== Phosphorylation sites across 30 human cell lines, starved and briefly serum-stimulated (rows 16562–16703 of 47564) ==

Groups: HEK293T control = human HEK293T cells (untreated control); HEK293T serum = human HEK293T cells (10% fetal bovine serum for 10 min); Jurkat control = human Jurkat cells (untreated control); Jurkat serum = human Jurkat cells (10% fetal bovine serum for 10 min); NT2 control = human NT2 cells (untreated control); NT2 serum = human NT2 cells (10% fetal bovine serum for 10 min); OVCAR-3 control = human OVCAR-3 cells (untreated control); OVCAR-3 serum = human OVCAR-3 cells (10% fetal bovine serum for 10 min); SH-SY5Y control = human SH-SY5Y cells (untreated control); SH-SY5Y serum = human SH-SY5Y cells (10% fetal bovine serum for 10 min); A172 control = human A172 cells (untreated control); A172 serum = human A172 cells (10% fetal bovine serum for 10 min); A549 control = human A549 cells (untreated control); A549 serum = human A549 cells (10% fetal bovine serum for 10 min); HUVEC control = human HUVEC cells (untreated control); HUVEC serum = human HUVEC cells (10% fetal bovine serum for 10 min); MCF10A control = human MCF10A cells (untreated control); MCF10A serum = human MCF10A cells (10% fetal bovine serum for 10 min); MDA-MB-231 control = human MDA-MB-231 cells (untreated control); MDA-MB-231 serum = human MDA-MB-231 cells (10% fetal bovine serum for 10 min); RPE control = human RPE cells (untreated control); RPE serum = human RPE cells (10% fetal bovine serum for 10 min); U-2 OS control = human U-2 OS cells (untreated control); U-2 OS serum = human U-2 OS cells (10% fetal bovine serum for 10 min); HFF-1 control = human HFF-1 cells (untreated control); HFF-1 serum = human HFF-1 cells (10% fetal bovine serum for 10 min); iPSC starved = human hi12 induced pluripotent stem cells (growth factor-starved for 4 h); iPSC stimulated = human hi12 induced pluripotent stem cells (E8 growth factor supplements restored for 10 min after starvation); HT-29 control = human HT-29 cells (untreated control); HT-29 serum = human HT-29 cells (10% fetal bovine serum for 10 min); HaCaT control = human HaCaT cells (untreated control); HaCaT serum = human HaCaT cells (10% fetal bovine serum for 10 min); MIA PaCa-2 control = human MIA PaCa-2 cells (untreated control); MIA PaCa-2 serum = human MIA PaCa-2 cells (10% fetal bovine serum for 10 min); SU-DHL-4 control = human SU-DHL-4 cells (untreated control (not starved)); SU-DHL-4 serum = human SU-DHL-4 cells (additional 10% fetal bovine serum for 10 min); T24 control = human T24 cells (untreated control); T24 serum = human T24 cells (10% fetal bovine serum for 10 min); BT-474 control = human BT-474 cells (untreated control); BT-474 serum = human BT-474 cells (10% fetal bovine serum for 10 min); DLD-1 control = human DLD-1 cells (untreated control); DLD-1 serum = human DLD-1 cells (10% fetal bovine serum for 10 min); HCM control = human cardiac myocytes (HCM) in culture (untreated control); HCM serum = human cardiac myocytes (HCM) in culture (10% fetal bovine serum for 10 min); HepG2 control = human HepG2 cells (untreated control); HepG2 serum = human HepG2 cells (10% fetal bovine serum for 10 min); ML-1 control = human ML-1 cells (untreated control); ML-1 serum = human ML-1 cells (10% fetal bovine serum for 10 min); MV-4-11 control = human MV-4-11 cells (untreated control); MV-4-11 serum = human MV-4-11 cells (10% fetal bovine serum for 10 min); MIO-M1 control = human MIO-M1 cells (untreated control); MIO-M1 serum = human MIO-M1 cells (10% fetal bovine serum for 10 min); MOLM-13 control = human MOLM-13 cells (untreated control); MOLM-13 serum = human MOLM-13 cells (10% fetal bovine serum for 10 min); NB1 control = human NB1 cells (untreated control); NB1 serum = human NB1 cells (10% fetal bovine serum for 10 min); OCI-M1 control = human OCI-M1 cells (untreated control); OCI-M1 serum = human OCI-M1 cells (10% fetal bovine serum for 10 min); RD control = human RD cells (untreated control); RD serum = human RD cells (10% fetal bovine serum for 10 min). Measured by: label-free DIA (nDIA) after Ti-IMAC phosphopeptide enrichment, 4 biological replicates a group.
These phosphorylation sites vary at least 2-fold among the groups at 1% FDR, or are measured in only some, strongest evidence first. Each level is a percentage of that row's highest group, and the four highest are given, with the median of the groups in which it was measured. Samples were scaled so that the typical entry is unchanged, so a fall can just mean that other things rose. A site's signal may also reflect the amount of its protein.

Symbol	Site	Accession	Levels
SP4	S136	Q02446	SH-SY5Y control (100), SH-SY5Y serum (81), iPSC starved (80), iPSC stimulated (64), median of 52 (21)
DENND4A	S1225	Q7Z401	SU-DHL-4 control (100), MOLM-13 serum (91), SU-DHL-4 serum (87), MV-4-11 control (86), median of 54 (13)
NUDCD1	S388	Q96RS6	MDA-MB-231 serum (100), OCI-M1 control (95), OCI-M1 serum (75), MOLM-13 serum (60), median of 36 (23)
PPP6R1	S759	Q9UPN7	MOLM-13 serum (100), MOLM-13 control (93), Jurkat control (64), HCM serum (62), median of 60 (20)
AP3D1	T696	O14617	iPSC stimulated (100), A172 serum (85), RD serum (70), MIA PaCa-2 serum (62), median of 44 (24)
ATP1B3	S12	P54709	iPSC starved (100), HepG2 serum (88), HepG2 control (84), iPSC stimulated (84), median of 18 (30)
DISC1	S274	Q9NRI5	DLD-1 serum (100), HFF-1 serum (58), DLD-1 control (38), MV-4-11 serum (26), median of 14 (11)
ZNF337	S148	Q9Y3M9	BT-474 serum (100), MCF10A serum (75), T24 serum (73), HEK293T serum (66), median of 60 (20)
ASAP1	S1027	Q9ULH1	MDA-MB-231 control (100), HUVEC control (96), HCM control (90), U-2 OS control (84), median of 60 (25)
MRTFB	S225	Q9ULH7	A549 control (100), A549 serum (98), HUVEC control (89), HUVEC serum (78), median of 58 (45)
CLINT1	S624	Q14677	HCM serum (100), MCF10A serum (82), BT-474 serum (79), HCM control (77), median of 60 (31)
CDC25B	S89	P30305	BT-474 control (100), BT-474 serum (59), T24 control (44), T24 serum (36), median of 28 (14)
DOCK10	T368	Q96BY6	RD control (100), RD serum (98), HFF-1 control (37), HFF-1 serum (33), median of 22 (14)
PHGDH	T78	O43175	NT2 control (100), NT2 serum (92), MIO-M1 serum (91), MIO-M1 control (90), median of 50 (23)
PRR12	T1304	Q9ULL5	SH-SY5Y control (100), SH-SY5Y serum (95), HT-29 serum (53), HaCaT control (51), median of 58 (13)
TENM3	T82	Q9P273	A172 control (100), A172 serum (94), U-2 OS control (69), U-2 OS serum (52), median of 20 (11)
MYO9B	S1405	Q13459	HUVEC serum (100), HUVEC control (71), A172 serum (59), HCM serum (54), median of 60 (15)
ATXN7L3B	S92	Q96GX2	HEK293T serum (100), HEK293T control (93), Jurkat control (77), Jurkat serum (76), median of 60 (23)
EMSY	S1130	Q7Z589	BT-474 serum (100), U-2 OS serum (71), HepG2 serum (66), HepG2 control (64), median of 60 (22)
ITSN1	S902	Q15811	HFF-1 control (100), A172 control (77), HFF-1 serum (70), A172 serum (70), median of 56 (19)
FAS	S225	P25445	MCF10A control (100), MCF10A serum (94), HFF-1 control (78), HFF-1 serum (65), median of 40 (9)
RPAP1	S80	Q9BWH6	iPSC stimulated (100), NT2 serum (89), U-2 OS control (78), MOLM-13 control (74), median of 54 (17)
PDGFRA	S767	P16234	HFF-1 serum (100), HFF-1 control (91), HCM serum (88), HCM control (81), median of 8 (2)
PALB2	S454	Q86YC2	Jurkat serum (100), Jurkat control (99), NT2 serum (58), OCI-M1 serum (45), median of 34 (12)
FNBP4	S432	Q8N3X1	HaCaT control (100), HaCaT serum (91), Jurkat control (77), SU-DHL-4 control (75), median of 58 (14)
WHAMM	S181	Q8TF30	OCI-M1 serum (100), OCI-M1 control (100), MDA-MB-231 control (78), HaCaT control (66), median of 38 (17)
APC	S1100	P25054	HepG2 serum (100), HepG2 control (73), OVCAR-3 control (42), DLD-1 control (32), median of 30 (10)
FRMD4B	T666	Q9Y2L6	NB1 control (100), HUVEC control (75), NB1 serum (58), HT-29 serum (46), median of 20 (20)
SH3BP2	S416	P78314	HT-29 serum (100), HFF-1 serum (98), HT-29 control (86), MCF10A control (85), median of 58 (28)
PPP1R12C	S452	Q9BZL4	HFF-1 serum (100), HFF-1 control (94), HCM control (52), HCM serum (48), median of 60 (10)
PABPC4	S96	Q13310	iPSC starved (100), OCI-M1 serum (82), iPSC stimulated (79), OCI-M1 control (73), median of 56 (15)
SPTAN1	S1550	Q13813	HCM control (100), HCM serum (96), HepG2 serum (60), HUVEC serum (59), median of 48 (13)
SAMD4B	S243	Q5PRF9	OVCAR-3 serum (100), A172 serum (30), A549 serum (26), OVCAR-3 control (25), median of 18 (7)
RBL2	S413	Q08999	HT-29 serum (100), MV-4-11 serum (94), MV-4-11 control (91), HT-29 control (86), median of 58 (29)
NUMB	S240	P49757	iPSC starved (100), HCM control (97), ML-1 control (93), ML-1 serum (80), median of 20 (26)
IPO9	S34	Q96P70	MOLM-13 control (100), MOLM-13 serum (92), OCI-M1 control (26), ML-1 control (20), median of 28 (3)
GPRC5C	S335	Q9NQ84	ML-1 control (100), ML-1 serum (98), NB1 serum (2), NB1 control (1), median of 6 (1)
HASPIN	S179	Q8TF76	SU-DHL-4 serum (100), SU-DHL-4 control (95), DLD-1 control (61), MDA-MB-231 control (58), median of 50 (25)
UNG	T60	P13051	NT2 control (100), NT2 serum (81), HEK293T control (74), A549 control (65), median of 56 (17)
USP21	S115	Q9UK80	SH-SY5Y control (100), BT-474 serum (89), BT-474 control (74), NB1 control (71), median of 12 (48)
CHAMP1	S286	Q96JM3	SH-SY5Y serum (100), SH-SY5Y control (94), iPSC starved (73), Jurkat serum (67), median of 60 (26)
TGS1	T187	Q96RS0	OCI-M1 control (100), NT2 control (43), Jurkat control (38), OCI-M1 serum (31), median of 24 (11)
ZNF746	S322	Q6NUN9	SU-DHL-4 serum (100), iPSC starved (58), iPSC stimulated (57), SU-DHL-4 control (55), median of 24 (5)
TENT2	S95	Q6PIY7	MIA PaCa-2 serum (100), MIA PaCa-2 control (71), MCF10A control (69), MCF10A serum (58), median of 60 (21)
ZMYND8	S737	Q9ULU4	SU-DHL-4 control (100), SU-DHL-4 serum (84), NT2 control (57), HT-29 control (42), median of 32 (12)
EIF4G3	T168	O43432	Jurkat control (100), Jurkat serum (80), HEK293T control (59), RPE control (49), median of 32 (16)
CCAR2	S569	Q8N163	SU-DHL-4 control (100), HepG2 control (93), HepG2 serum (91), SU-DHL-4 serum (83), median of 60 (22)
ADD2	S613	P35612	SH-SY5Y control (100), SH-SY5Y serum (85), NB1 control (82), SU-DHL-4 serum (79), median of 24 (12)
PTPN3	S357	P26045	MCF10A control (100), MCF10A serum (58), HT-29 serum (53), HT-29 control (53), median of 36 (13)
CENPF	S2911	P49454	SH-SY5Y control (100), SH-SY5Y serum (84), OVCAR-3 control (75), BT-474 serum (64), median of 54 (33)
MTMR2	S58	Q13614	RPE control (100), HUVEC control (70), HUVEC serum (63), NT2 serum (63), median of 60 (30)
ZNF281	S160	Q9Y2X9	iPSC stimulated (100), iPSC starved (65), U-2 OS serum (64), NT2 serum (52), median of 60 (15)
LIMCH1	S299	Q9UPQ0	NB1 serum (100), HFF-1 control (82), NB1 control (79), RPE control (78), median of 22 (20)
RAB44	T434	Q7Z6P3	MOLM-13 control (100), MOLM-13 serum (99), MV-4-11 serum (79), MV-4-11 control (65), median of 6 (65)
MYO1D	S571	O94832	DLD-1 control (100), DLD-1 serum (82), BT-474 control (69), BT-474 serum (64), median of 26 (22)
ICE1	S1903	Q9Y2F5	A549 control (100), NT2 control (96), A549 serum (91), Jurkat control (88), median of 60 (37)
SMC5	S25	Q8IY18	HT-29 control (100), HEK293T control (75), HaCaT serum (71), DLD-1 serum (59), median of 24 (10)
SLF2	S109	Q8IX21	RD control (100), RD serum (93), MDA-MB-231 control (64), MDA-MB-231 serum (55), median of 58 (22)
NHSL3	T139	Q9P206	OVCAR-3 serum (100), OVCAR-3 control (92), U-2 OS serum (58), ML-1 serum (48), median of 16 (23)
RREB1	S1320	Q92766	MOLM-13 serum (100), MOLM-13 control (100), MV-4-11 serum (74), MV-4-11 control (69), median of 58 (16)
AP3D1	S721	O14617	A172 serum (100), A549 control (87), A549 serum (86), A172 control (82), median of 38 (35)
USP1	S475	O94782	T24 serum (100), MIA PaCa-2 control (94), NT2 control (93), MIA PaCa-2 serum (90), median of 26 (38)
IGF2BP2	S162	Q9Y6M1	HUVEC serum (100), HUVEC control (95), HepG2 serum (88), MIA PaCa-2 serum (82), median of 52 (45)
RIN1	S258	Q13671	RPE serum (100), MCF10A serum (51), HFF-1 serum (35), MDA-MB-231 serum (35), median of 32 (5)
SPAG5	S135	Q96R06	NB1 control (100), BT-474 serum (97), BT-474 control (88), A172 control (84), median of 42 (61)
DNAJC15	S104	Q9Y5T4	iPSC starved (100), iPSC stimulated (94), MDA-MB-231 serum (84), OCI-M1 serum (76), median of 18 (50)
CALD1	S724	Q05682	MIO-M1 control (100), MIO-M1 serum (94), iPSC starved (73), HCM control (73), median of 32 (30)
PLEKHH2	S1458	Q8IVE3	T24 control (100), HCM serum (87), ML-1 serum (86), MIO-M1 control (85), median of 18 (36)
NCAPH	S233	Q15003	MDA-MB-231 control (100), MDA-MB-231 serum (94), Jurkat control (62), Jurkat serum (56), median of 48 (12)
PHF14	S84	O94880	MIA PaCa-2 control (100), MIA PaCa-2 serum (94), T24 serum (78), HaCaT control (75), median of 50 (14)
PDHA2	S298	P29803	A549 serum (100), U-2 OS serum (100), A549 control (99), T24 serum (99), median of 60 (19)
PABPC4	S531	Q13310	HUVEC control (100), OVCAR-3 control (69), iPSC stimulated (59), MIO-M1 control (55), median of 26 (26)
ZNF507	S427	Q8TCN5	NT2 serum (100), NT2 control (87), iPSC stimulated (86), SH-SY5Y serum (75), median of 38 (24)
OSBPL3	S303	Q9H4L5	DLD-1 control (100), Jurkat control (80), Jurkat serum (47), DLD-1 serum (<1)
SON	S2029 and/or S2031	P18583	SU-DHL-4 control (100), SU-DHL-4 serum (97), MIA PaCa-2 control (94), Jurkat control (82), median of 60 (32)
SMTN	T360	P53814	T24 serum (100), T24 control (78), MDA-MB-231 serum (73), MDA-MB-231 control (73), median of 38 (8)
PDXDC1	S652	Q6P996	BT-474 control (100), iPSC stimulated (76), BT-474 serum (70), iPSC starved (67), median of 50 (14)
WIZ	S1309	O95785	BT-474 serum (100), RPE serum (80), HFF-1 serum (72), HCM serum (59), median of 42 (14)
TRANK1	S2741	O15050	SU-DHL-4 control (100), SU-DHL-4 serum (77), OCI-M1 control (33), OCI-M1 serum (30), median of 8 (<1)
PXN	Y88	P49023	HUVEC control (100), HUVEC serum (95), HFF-1 serum (93), A549 serum (66), median of 36 (23)
RGPD4	S395	Q7Z3J3	SU-DHL-4 control (100), SU-DHL-4 serum (96), NT2 serum (55), NT2 control (51), median of 58 (17)
TOP2B	S1457	Q02880	SU-DHL-4 serum (100), MV-4-11 serum (80), MOLM-13 serum (63), SU-DHL-4 control (63), median of 40 (17)
RPRD2	S817	Q5VT52	MV-4-11 control (100), MV-4-11 serum (83), RD serum (77), NB1 serum (69), median of 46 (23)
CIC	S2203	Q96RK0	MIO-M1 serum (100), ML-1 serum (88), HT-29 serum (62), NB1 serum (57), median of 60 (19)
LIN9	T96	Q5TKA1	NB1 control (100), OCI-M1 control (92), NB1 serum (90), OCI-M1 serum (89), median of 54 (61)
HIVEP2	S1070	P31629	NB1 control (100), MIO-M1 control (29), SU-DHL-4 control (26), RD serum (20), median of 26 (6)
DAB2IP	S995	Q5VWQ8	MCF10A serum (100), HFF-1 serum (79), HCM serum (62), MCF10A control (62), median of 48 (19)
TLN1	T1083	Q9Y490	HCM serum (100), HCM control (87), HFF-1 control (46), RPE control (44), median of 26 (6)
SIX5	S66	Q8N196	U-2 OS serum (100), iPSC stimulated (76), BT-474 serum (65), SH-SY5Y serum (62), median of 54 (32)
TNKS1BP1	S762	Q9C0C2	MCF10A serum (100), iPSC stimulated (82), U-2 OS serum (77), BT-474 control (76), median of 36 (37)
TBKBP1	S372	A7MCY6	OCI-M1 control (100), SU-DHL-4 control (82), ML-1 control (81), OCI-M1 serum (71), median of 32 (21)
HSPH1	T486	Q92598	DLD-1 control (100), DLD-1 serum (91), MIO-M1 control (68), MIO-M1 serum (64), median of 60 (21)
SNRNP200	S457	O75643	SU-DHL-4 serum (100), SU-DHL-4 control (94), HUVEC control (68), HUVEC serum (58), median of 60 (26)
ICE2	S519	Q659A1	ML-1 serum (100), T24 serum (67), NT2 serum (54), RD serum (53), median of 54 (19)
TBC1D10B	S661	Q4KMP7	HEK293T control (100), A172 control (93), HFF-1 control (87), HEK293T serum (67), median of 60 (34)
TBC1D10B	S658	Q4KMP7	HEK293T control (100), A172 control (93), HFF-1 control (87), HEK293T serum (67), median of 60 (34)
TBC1D4	T568	O60343	HepG2 control (100), RPE serum (92), HCM serum (92), MIO-M1 serum (85), median of 38 (20)
SLC4A1AP	S476	Q9BWU0	NB1 serum (100), NB1 control (88), U-2 OS serum (36), U-2 OS control (33), median of 30 (13)
C2orf49	S193	Q9BVC5	U-2 OS serum (100), HFF-1 serum (58), HCM serum (57), T24 serum (44), median of 60 (17)
NAB2	S6	Q15742	NB1 serum (100), NB1 control (76), ML-1 serum (63), ML-1 control (60), median of 60 (17)
MPRIP	S504	Q6WCQ1	HCM serum (100), HCM control (69), HT-29 control (18), RPE serum (17), median of 18 (4)
ANK3	S524	Q12955	OVCAR-3 control (100), HaCaT control (89), HT-29 control (82), HT-29 serum (81), median of 20 (23)
TJP1	S212	Q07157	HCM control (100), BT-474 control (77), ML-1 control (72), HEK293T control (72), median of 42 (32)
NIPBL	S280	Q6KC79	HT-29 control (100), HT-29 serum (98), HaCaT control (87), SU-DHL-4 control (81), median of 60 (34)
KIF1C	S915	O43896	HFF-1 control (100), HFF-1 serum (75), HUVEC control (66), HepG2 serum (64), median of 60 (21)
ABCB6	S755	Q9NP58	NB1 control (100), NB1 serum (98), HCM control (48), HCM serum (40), median of 26 (8)
AKAP1	T533	Q92667	HepG2 serum (100), HepG2 control (86), MCF10A control (71), MCF10A serum (55), median of 60 (19)
VPS13D	S1138	Q5THJ4	MCF10A serum (100), MCF10A control (83), HepG2 serum (63), HUVEC serum (62), median of 58 (22)
AXIN1	T481	O15169	HT-29 control (100), HT-29 serum (97), HepG2 control (33), HepG2 serum (32), median of 54 (11)
NOL7	S126	Q9UMY1	HepG2 control (100), MIA PaCa-2 control (84), HepG2 serum (81), MCF10A control (72), median of 42 (30)
GLYR1	S540	Q49A26	iPSC stimulated (100), MOLM-13 control (94), MOLM-13 serum (93), iPSC starved (92), median of 58 (25)
RBPJ	S7	Q06330	NT2 serum (100), NT2 control (88), HCM serum (66), iPSC stimulated (60), median of 42 (17)
CAMSAP1	S862	Q5T5Y3	Jurkat serum (100), Jurkat control (85), A549 control (73), SH-SY5Y control (70), median of 60 (22)
HOOK1	S450	Q9UJC3	DLD-1 control (100), BT-474 control (94), BT-474 serum (78), DLD-1 serum (57), median of 28 (25)
GTF2I	S515	P78347	OCI-M1 serum (100), OCI-M1 control (92), iPSC stimulated (51), MOLM-13 control (38), median of 40 (11)
RPS6KC1	S528	Q96S38	A172 serum (100), A172 control (72), MIA PaCa-2 serum (54), HFF-1 serum (47), median of 58 (22)
CMSS1	S228	Q9BQ75	OCI-M1 control (100), MOLM-13 serum (90), MOLM-13 control (77), OCI-M1 serum (61), median of 24 (10)
ZFP36L2	S426	P47974	MCF10A serum (100), MCF10A control (99), HCM serum (91), HCM control (84), median of 58 (16)
BCR	S473	P11274	Jurkat control (100), Jurkat serum (73), MCF10A control (52), MCF10A serum (40), median of 38 (8)
PAPOLA	S24	P51003	MOLM-13 serum (100), MOLM-13 control (95), A549 control (75), A549 serum (73), median of 60 (26)
INPP5F	S907	Q9Y2H2	HT-29 control (100), ML-1 serum (85), RPE serum (78), MCF10A serum (72), median of 60 (25)
AHDC1	T41	Q5TGY3	ML-1 serum (100), OVCAR-3 serum (93), HFF-1 serum (68), HCM serum (54), median of 24 (6)
CLN3	S12	Q13286	ML-1 serum (100), ML-1 control (87), MCF10A control (66), HepG2 serum (62), median of 60 (15)
IQSEC2	S412	Q5JU85	HT-29 serum (100), HT-29 control (98), ML-1 control (81), HFF-1 serum (74), median of 52 (19)
EDF1	S4	O60869	A172 serum (100), A172 control (95), iPSC starved (73), iPSC stimulated (68), median of 60 (26)
PPFIA1	S77	Q13136	MCF10A control (100), MCF10A serum (71), HUVEC control (69), DLD-1 control (63), median of 60 (25)
CNN2	S138	Q99439	SU-DHL-4 control (100), SU-DHL-4 serum (57), Jurkat serum (23), Jurkat control (17), median of 20 (7)
FAT4	S4782	Q6V0I7	HUVEC serum (100), HUVEC control (85), HFF-1 control (64), HFF-1 serum (31), median of 10 (24)
TTC3	S1935	P53804	BT-474 control (100), BT-474 serum (79), OVCAR-3 control (56), OVCAR-3 serum (47), median of 22 (15)
KDM2B	S1029	Q8NHM5	SH-SY5Y control (100), SH-SY5Y serum (53), OVCAR-3 control (36), MV-4-11 serum (29), median of 50 (7)
ADGRL2	S1275	O95490	OVCAR-3 control (100), HCM control (83), SH-SY5Y serum (77), NT2 serum (73), median of 30 (9)
SHROOM4	S494	Q9ULL8	HUVEC control (100), HUVEC serum (87), iPSC starved (20), MIO-M1 serum (20), median of 14 (4)
SZT2	S1642	Q5T011	HFF-1 serum (100), ML-1 serum (68), MOLM-13 serum (64), HCM serum (64), median of 40 (14)
PPP1R7	S37	Q15435	SU-DHL-4 control (100), SU-DHL-4 serum (95), HFF-1 serum (87), HUVEC control (83), median of 60 (25)
ASAP3	Y733	Q8TDY4	MCF10A serum (100), OVCAR-3 serum (36), OVCAR-3 control (32), MCF10A control (22), median of 16 (9)
NHSL2	T867	Q5HYW2	ML-1 serum (100), ML-1 control (63), NB1 control (55), NB1 serum (53), median of 28 (9)
GPSM1	S469	Q86YR5	HCM serum (100), MV-4-11 serum (46), RPE control (27), OVCAR-3 serum (25), median of 24 (8)
PTPN18	S341	Q99952	MCF10A serum (100), HaCaT serum (90), MIO-M1 serum (63), MV-4-11 control (49), median of 34 (16)
ATP2B4	Y550	P23634	HaCaT serum (100), HaCaT control (47), OVCAR-3 serum (<1), OVCAR-3 control (<1)
RACGAP1	T277	Q9H0H5	T24 control (100), OVCAR-3 serum (91), OVCAR-3 control (88), T24 serum (81), median of 52 (20)
CDK19	S449	Q9BWU1	SU-DHL-4 serum (100), SU-DHL-4 control (95), HUVEC serum (92), SH-SY5Y control (86), median of 54 (35)
ARFGEF1	S397	Q9Y6D6	iPSC starved (100), iPSC stimulated (99), NT2 serum (71), NT2 control (67), median of 18 (38)